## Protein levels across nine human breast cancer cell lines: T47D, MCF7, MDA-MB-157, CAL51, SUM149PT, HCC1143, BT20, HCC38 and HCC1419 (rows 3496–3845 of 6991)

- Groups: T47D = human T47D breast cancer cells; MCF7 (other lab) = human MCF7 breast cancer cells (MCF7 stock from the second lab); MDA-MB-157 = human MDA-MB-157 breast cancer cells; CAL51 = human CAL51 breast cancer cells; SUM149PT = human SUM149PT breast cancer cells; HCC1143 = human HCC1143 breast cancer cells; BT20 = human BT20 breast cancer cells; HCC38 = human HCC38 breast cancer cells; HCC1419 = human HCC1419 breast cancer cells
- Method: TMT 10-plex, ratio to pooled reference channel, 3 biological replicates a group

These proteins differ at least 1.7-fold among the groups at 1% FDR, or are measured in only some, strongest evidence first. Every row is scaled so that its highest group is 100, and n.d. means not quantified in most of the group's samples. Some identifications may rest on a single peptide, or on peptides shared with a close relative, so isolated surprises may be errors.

symbol,T47D,MCF7 (other lab),MDA-MB-157,CAL51,SUM149PT,HCC1143,BT20,HCC38,HCC1419
GAB1,88,49,56,44,40,53,100,45,69
CARD6,23,23,100,31,29,37,100,45,32
IPO5,72,47,97,93,80,83,70,100,64
RHEB,45,53,58,66,61,63,100,71,50
ATG16L1,46,62,64,61,55,53,91,77,100
JADE2,39,100,53,38,56,53,55,61,41
TTC13,63,62,79,77,100,68,64,94,44
MGST3,72,42,65,40,66,100,78,56,42
CCNB1,58,57,68,100,62,56,82,58,46
ECPAS,56,51,100,51,71,58,61,46,71
ARV1,100,64,74,51,90,31,42,71,91
NFIX,33,17,100,27,40,77,26,77,23
BRWD3,52,40,50,52,100,99,42,63,61
ANKRD39,37,100,35,59,40,38,50,41,49
STUB1,88,100,87,71,52,46,61,71,97
MB21D2,100,83,93,69,100,51,44,100,60
ATAD2,49,100,52,65,81,62,47,55,70
UBXN6,73,43,94,56,50,45,53,51,100
SMCHD1,48,54,77,93,100,87,66,81,54
UBE2T,81,75,68,86,91,100,69,79,41
STXBP4,100,86,71,94,42,67,38,70,55
HINT3,45,59,39,49,80,43,45,51,100
RIPK3,100,32,25,34,26,24,27,35,34
COG7,69,86,54,52,53,50,47,65,100
LLPH,71,89,56,66,63,100,48,57,41
ABRAXAS1,82,90,100,84,98,82,68,42,68
NOLC1,100,68,62,83,79,72,49,60,47
ERCC6,92,51,60,48,67,100,72,98,58
COX7A2,82,66,43,63,54,51,43,44,100
TPST1,55,42,100,67,88,60,46,74,35
SH3GLB2,82,100,43,48,64,54,46,53,62
SLC33A1,39,52,52,46,72,65,75,65,100
FAHD2A,68,76,68,57,46,93,36,100,58
GPCPD1,48,46,46,87,78,44,75,62,100
SPATA33,100,94,44,76,32,71,58,62,67
MTURN,100,27,50,29,32,37,28,31,42
PEA15,81,49,76,46,74,64,85,91,100
MCC,37,43,59,30,55,39,32,100,33
CMIP,53,59,38,62,78,49,100,58,49
FAM8A1,82,56,44,47,36,34,41,46,100
MADD,77,100,62,54,79,50,52,49,94
HMOX1,35,45,38,28,34,43,100,42,30
NOMO1,51,77,65,75,72,36,77,72,100
NUDCD3,100,59,90,56,47,63,56,53,74
COG3,78,83,48,54,48,57,66,68,100
ZMAT3,78,64,64,97,65,90,100,67,37
GUK1,59,55,100,46,75,53,56,70,86
TAPBP,57,40,83,38,88,50,69,100,47
GOLGB1,80,63,57,46,58,60,60,61,100
AP2A2,48,54,82,72,55,62,100,48,74
NRBP1,43,100,89,59,53,51,64,81,66
CALU,49,50,100,64,82,86,80,82,53
PPP1R12B,57,100,86,54,43,42,57,52,87
GRIPAP1,100,83,90,48,95,55,67,58,80
HSD3B7,100,68,46,37,40,51,54,37,64
MBD2,57,75,46,52,100,59,56,65,52
HEXIM1,85,59,46,66,63,100,62,80,59
POLD3,96,94,61,100,65,81,55,87,45
CAPN13,53,40,36,42,39,34,70,29,100
STAT2,78,60,74,46,49,100,47,66,57
PTER,98,47,99,100,57,99,51,83,74
RELCH,49,52,50,82,84,100,65,96,56
RAB5B,100,62,63,46,55,58,51,56,80
BAG1,89,100,47,59,56,66,64,51,59
SLC30A7,51,42,73,50,64,49,57,100,83
UBE2S,38,45,100,68,80,67,77,76,41
DNPEP,48,100,75,47,54,54,68,63,62
SETD7,73,95,62,46,51,65,96,92,100
REL,46,73,77,47,100,68,69,61,61
ANKS3,38,30,76,67,38,37,29,100,41
TIAM1,48,59,72,44,61,100,96,74,79
JCAD,30,33,87,31,39,65,65,100,31
VANGL2,27,29,34,45,74,40,27,100,24
DNAJC12,32,100,63,35,64,40,36,40,73
ID3,35,43,75,100,51,45,50,60,45
PALD1,33,27,46,35,100,31,32,61,32
TDRD7,44,75,55,54,95,54,100,100,52
FCHO2,87,68,59,62,56,50,100,41,87
GDPD1,84,47,63,86,57,64,39,49,100
PBK,57,59,50,100,85,72,50,75,48
UBR1,74,46,55,57,56,50,63,62,100
SEC24C,100,56,61,48,47,52,60,59,79
MTM1,47,61,58,49,71,63,100,61,94
CNNM4,96,96,51,40,62,53,100,74,86
SRI,50,53,69,49,100,81,54,93,47
PCNP,74,63,57,96,89,74,100,45,84
KDM4B,100,50,80,64,62,46,48,42,72
NDUFB10,100,68,59,59,63,50,45,46,75
PIN4,81,84,84,100,63,77,56,94,42
BCL6,100,50,49,33,43,62,84,46,71
PATJ,86,62,47,68,68,97,100,78,88
NSUN6,64,45,50,63,47,59,86,100,51
NT5C3B,95,48,67,100,66,44,44,67,44
GNB2,49,100,86,59,84,56,91,55,88
DOCK5,52,59,59,43,93,71,100,72,100
COX6B1,80,63,61,60,51,59,46,45,100
BPHL,82,68,73,54,55,48,36,100,83
SLC2A1,37,45,56,71,58,96,63,100,35
TPM1,56,56,89,100,52,70,83,54,46
CBLC,51,27,26,28,47,100,73,78,44
CEP55,88,79,100,90,84,80,56,79,47
RAB22A,63,96,94,44,77,49,72,53,100
AGPAT5,59,47,48,63,67,46,48,100,42
ARHGAP12,45,90,66,74,79,96,100,85,68
RPS6KA6,24,42,33,22,37,33,24,61,100
IRAK1,40,75,61,67,62,56,100,87,68
ETFB,75,83,56,57,47,51,72,75,100
DLG5,100,74,56,45,61,56,62,59,59
TXNL1,66,50,48,76,100,53,48,65,69
SPATA20,67,100,77,61,44,70,67,47,94
LY6K,16,15,49,21,91,80,51,100,19
METTL15,100,81,67,74,93,62,64,42,95
TM2D3,87,63,81,64,100,49,46,57,28
TNRC6C,55,56,100,55,33,48,51,51,61
FOXJ2,32,52,35,53,100,62,67,61,54
MARCHF7,58,55,35,84,100,83,92,76,53
PTPRF,100,74,50,46,62,58,66,66,69
PREB,50,62,62,41,47,46,59,45,100
CHLSN,70,100,63,73,47,48,52,54,74
TMEM165,46,55,52,52,51,69,67,55,100
CDR2,44,48,70,67,43,54,61,100,63
CHD8,45,100,62,65,70,69,71,63,62
PCYT2,70,66,100,52,64,56,60,46,93
KBTBD7,70,95,35,74,39,51,59,65,100
PCSK9,32,31,36,35,100,44,36,27,36
FUCA2,62,85,58,71,43,46,36,57,100
VPS13B,62,66,53,51,50,55,47,57,100
PGRMC2,72,57,72,75,45,61,68,59,100
DTX3L,47,49,47,53,72,53,100,75,49
CHDH,86,76,41,81,32,100,54,75,39
TOP2A,72,70,68,93,100,69,83,93,47
DTD2,68,100,50,62,45,56,49,62,90
RAB3GAP2,68,49,71,47,59,62,71,100,72
TBC1D20,59,54,83,49,44,58,43,100,88
ESYT1,100,95,76,65,49,63,49,73,85
DHRS1,49,83,59,34,100,43,57,44,75
BAMBI,43,43,23,38,33,30,27,26,100
WDR76,76,55,63,100,97,83,89,57,45
COX19,84,100,79,65,52,59,46,44,66
ABCB6,64,66,100,84,42,47,76,47,88
SCAMP3,100,57,61,47,51,50,50,58,57
SNUPN,100,43,90,93,74,69,93,78,64
ZDHHC6,33,51,60,36,100,70,54,53,66
RESF1,37,56,39,100,60,59,47,55,49
PRDX6,85,78,62,64,48,50,100,72,78
GM2A,95,57,88,44,68,81,71,61,100
HRH1,21,30,100,38,51,59,49,92,31
SEMA4B,57,84,44,45,50,78,56,100,46
PPIA,100,66,89,48,58,78,74,50,55
GEMIN2,76,70,67,70,74,82,61,100,45
ACADM,57,45,73,100,66,64,59,97,82
RPS6KC1,83,45,100,61,59,70,73,77,75
SNX25,42,38,60,81,93,45,53,43,100
GDI2,70,59,100,53,57,72,48,81,48
TMEM160,38,53,32,100,38,42,43,30,59
NOM1,44,66,63,85,75,63,100,55,52
USP8,74,100,49,51,50,49,79,52,50
MIGA1,41,38,53,37,49,64,49,56,100
TJP2,56,58,49,100,70,81,95,95,69
EAPP,65,100,42,47,59,49,43,52,54
ZNF100,46,100,43,80,50,29,64,48,58
TRIM7,38,49,100,41,79,89,77,44,50
AKT2,67,82,43,62,51,75,65,84,100
CD276,50,92,99,53,100,50,59,88,48
LPIN1,49,56,87,39,50,100,78,77,67
DHRS7,70,77,81,47,100,84,86,95,96
TTC7A,49,57,44,60,54,86,100,58,58
NTPCR,71,52,100,54,49,66,48,63,51
RAB3GAP1,62,50,65,47,53,59,68,100,70
SIAH1,35,49,58,63,81,64,100,59,51
EEF2K,54,74,53,76,43,51,59,70,100
RARA,100,89,55,38,32,37,43,48,53
RALA,84,66,100,54,60,48,66,49,81
DLG1,100,50,55,51,52,49,48,47,51
HDAC5,100,43,50,41,42,99,46,51,47
DNAJB2,66,57,68,45,61,64,100,77,86
CDKN2AIPNL,75,100,75,85,69,74,39,82,53
RCOR1,64,100,43,52,58,57,58,58,65
NSMCE4A,66,100,57,100,92,63,61,56,43
STMN2,60,55,91,50,67,100,56,50,41
FADS3,43,78,97,100,59,79,75,67,39
COX5A,90,100,48,66,92,56,65,69,79
CGRRF1,39,51,46,57,47,55,40,100,31
HMCES,64,83,42,59,62,57,100,76,49
BTD,42,95,100,29,33,72,58,74,41
FBXL6,100,50,48,51,44,58,41,43,48
NARS1,71,52,48,78,100,77,53,57,65
NSMCE3,63,87,55,100,96,59,64,60,43
MAPRE1,66,50,73,58,77,89,85,100,49
EIF2AK2,49,71,89,70,91,55,100,66,51
CSTF2T,100,45,59,69,71,43,55,71,63
ARHGAP26,35,38,87,45,50,64,100,98,63
ADAMTS1,18,18,58,100,41,29,24,43,26
APOL6,39,35,80,40,100,58,62,53,40
CLCN2,71,45,35,41,70,42,100,91,58
NIT1,100,44,69,62,53,56,61,59,55
CELSR1,100,75,46,56,41,84,55,53,51
SLC18B1,78,36,55,73,100,73,75,91,46
RPUSD4,100,45,69,71,69,60,55,65,59
BMP7,23,100,30,36,23,28,35,24,32
UBE2E1,65,50,68,100,57,81,59,83,36
COX7A2L,77,85,44,67,61,64,59,53,100
ARMCX2,70,79,25,48,25,41,36,100,30
ICE1,58,60,89,75,59,68,97,100,49
PEX11A,65,93,40,39,46,47,65,62,100
PIGX,100,56,42,33,34,50,54,57,64
TIGAR,39,77,49,87,67,76,100,81,54
RECQL4,72,65,67,59,45,100,55,51,90
SPAG9,52,62,82,49,63,100,59,95,68
CHPF,43,60,100,68,63,46,60,59,40
MYO9B,59,48,100,78,66,82,80,52,72
KCNAB2,74,100,96,35,83,37,56,83,56
ESCO2,65,74,43,73,100,59,44,56,44
ITPRID2,46,72,51,56,68,74,79,67,100
GOLGA4,100,67,54,47,59,65,54,58,82
PCMTD1,87,78,55,51,76,100,49,69,96
SEC62,100,53,58,53,46,48,58,75,70
PICALM,59,60,61,53,58,57,100,51,46
ARMH3,100,69,70,52,55,50,43,59,67
BCAP31,50,88,74,49,100,57,65,64,91
PDXP,56,53,100,63,65,85,48,49,75
MAPK12,37,37,72,69,56,100,48,46,43
BCORL1,72,59,80,41,100,100,74,62,43
ACVR2A,34,44,48,48,54,28,63,40,100
MSRB3,40,25,50,100,34,67,41,39,34
DNAJC1,48,100,59,50,91,59,56,71,92
NECAP1,49,84,43,59,60,55,84,69,100
ATP5PF,100,67,59,74,66,57,46,64,79
TUT7,48,66,78,48,100,73,72,81,78
CTPS2,100,75,69,55,75,47,61,47,84
GRHPR,62,58,72,61,51,66,100,45,57
TAPBPL,30,66,28,46,50,32,49,100,47
CRBN,99,69,100,56,59,78,49,88,74
ECSIT,100,57,57,55,51,46,41,54,69
TANC1,47,50,53,58,66,61,100,55,60
MECP2,49,86,58,53,90,60,81,59,100
SPATS2,100,85,69,61,47,57,70,59,58
ERAL1,86,58,66,70,49,49,50,53,100
ZNF24,45,68,45,69,53,100,38,62,69
PHACTR2,63,100,47,74,64,74,51,63,91
GCNT1,27,49,24,43,49,43,54,34,100
DENND4C,49,57,47,50,100,47,69,44,55
RMND5A,72,48,66,66,87,56,100,87,87
ALS2,51,59,78,85,49,91,89,100,80
OGDHL,61,40,80,100,46,38,33,28,43
TMT1B,58,78,40,51,31,47,32,100,38
SHROOM1,43,53,99,60,59,58,57,85,100
GAK,72,81,61,58,75,48,75,53,100
SUFU,69,45,100,81,46,52,36,45,51
MLLT3,40,100,26,46,45,33,57,36,46
ZNF462,62,42,83,52,100,94,68,81,44
IFT122,100,71,64,65,48,50,57,59,81
SLC10A7,93,49,37,56,31,46,56,100,90
AGPAT3,58,94,79,48,59,71,55,48,100
KIF3B,75,54,68,48,53,70,69,100,74
GRTP1,100,63,55,72,42,92,69,59,87
FURIN,47,42,55,55,100,70,59,59,44
KREMEN1,45,31,42,26,31,65,33,26,100
RARRES1,21,23,24,28,100,37,30,36,25
GPX4,62,81,100,59,58,89,47,70,95
TNPO2,69,71,90,48,78,63,56,60,100
DNAJC16,45,43,57,62,53,41,49,100,48
NPHP3,38,41,70,100,53,71,74,69,41
AMIGO1,60,79,75,57,100,31,71,53,43
CCDC18,49,45,80,93,82,66,66,100,54
CHAF1A,51,50,65,100,66,61,60,65,48
NCAPH,55,65,56,100,66,81,92,70,47
CCNYL1,33,62,80,53,65,91,100,65,54
ALDH16A1,76,69,54,52,48,66,97,53,100
CBX6,50,69,38,53,33,100,64,51,43
NCAPG,57,59,61,100,68,79,95,72,48
GNAS,49,95,72,55,58,54,54,59,100
VMP1,58,100,67,48,40,42,42,68,55
TFDP2,56,53,46,45,58,33,46,44,100
PLPBP,62,51,64,57,49,59,50,100,84
CLCN3,52,46,51,58,75,59,77,68,100
SEPTIN11,67,50,84,100,62,78,40,70,43
PTDSS2,43,48,100,80,50,52,57,53,64
AGO1,55,65,100,55,89,62,67,43,77
NR2C2AP,55,100,65,55,64,75,74,43,48
ORC6,46,71,51,100,76,61,80,79,49
EFL1,93,94,48,73,100,61,73,80,72
FMR1,48,81,72,63,100,48,75,69,65
NAA16,62,67,44,100,47,66,71,71,90
BBLN,73,100,53,68,71,49,65,39,46
MARS2,64,93,42,86,63,56,100,71,64
HAUS1,61,62,55,100,71,66,62,78,43
RECQL5,95,94,100,50,58,75,51,69,62
VPS26A,54,63,48,79,82,87,100,85,77
PRDX1,54,63,47,68,64,53,63,100,72
NCAPG2,61,77,66,96,84,100,82,78,46
ITGB3BP,54,69,64,100,65,88,47,38,47
TTPA,100,63,94,29,53,45,85,49,69
MERTK,15,23,25,100,20,29,17,21,20
SDCCAG8,76,41,100,59,64,60,55,52,62
AP3B1,83,67,61,67,46,64,73,67,100
SRGAP2,70,80,88,63,89,70,100,53,48
L3HYPDH,54,52,76,100,46,87,41,72,52
GOLGA3,69,57,70,49,52,87,67,53,100
MTHFSD,100,60,38,51,62,61,78,63,50
AKAP7,25,33,49,100,66,42,38,85,50
BAZ1B,77,87,63,98,100,64,63,58,49
KHNYN,45,74,76,72,78,83,80,60,100
IAH1,66,67,100,58,91,61,50,39,69
ATP1A1,50,62,50,77,81,93,91,100,71
RAB11B,52,43,100,67,67,55,54,71,70
GPAT4,59,48,84,49,100,58,54,52,73
SAMD9L,31,24,100,26,39,29,37,49,34
CTNNB1,90,62,60,49,73,86,95,100,79
B4GALNT1,45,69,81,60,78,93,49,100,40
CCDC61,40,36,19,100,21,59,41,55,53
FANCL,46,76,75,58,100,49,50,59,33
CTSH,67,100,34,44,39,40,56,77,77
ZFP36L1,40,38,53,49,50,49,100,59,55
CKAP4,56,52,100,96,67,73,51,91,58
TIMM21,76,48,52,81,81,100,45,56,55
CAB39,45,58,77,59,75,81,87,100,93
ITPRIP,30,54,79,85,100,58,80,52,55
GNPNAT1,98,100,49,72,68,69,69,90,96
NSDHL,46,75,50,48,100,50,68,62,58
ARMC7,60,61,64,100,53,71,62,40,53
NCK2,46,65,84,84,84,96,100,85,57
RAD18,63,56,62,77,65,60,100,69,47
HSBP1,100,100,49,61,70,64,72,84,73
GART,85,55,67,81,75,99,84,100,49
RIOK3,49,59,52,55,46,83,57,100,71
FABP6,69,50,100,51,49,29,31,29,68
ACY1,94,40,42,37,47,45,45,59,100
NT5DC1,70,91,65,76,68,86,100,75,46
DEPDC1B,35,40,52,100,64,54,46,52,39
SH2D4A,55,44,64,51,78,69,100,72,94
ATP6V1H,100,49,51,48,64,50,57,49,66
ARHGEF10L,100,89,58,39,48,82,61,74,55
SOX13,100,77,57,77,56,57,93,45,79
DENND5A,48,35,100,51,42,52,60,50,43
WDFY1,48,56,100,49,55,49,75,68,53
ARHGAP1,100,69,54,54,49,49,55,65,84
HERPUD1,39,44,38,88,42,49,39,80,100
C18orf32,62,68,53,64,100,47,39,50,61
SLC25A25,47,100,47,45,55,64,44,48,65
FBXL17,76,100,44,52,52,50,61,55,57
NUP50,54,51,63,88,73,100,71,78,49
RIMS2,31,24,31,27,42,56,39,41,100
MTAP,75,37,74,81,37,60,100,36,61
GPRC5B,28,38,47,100,40,56,54,44,49
GDPGP1,100,64,42,40,62,69,59,65,59
FANCB,50,70,85,58,100,56,51,56,37
TLE5,82,67,64,39,60,45,54,46,100
ACAA1,65,73,64,48,58,79,52,70,100
VEZT,72,62,47,53,54,53,73,59,100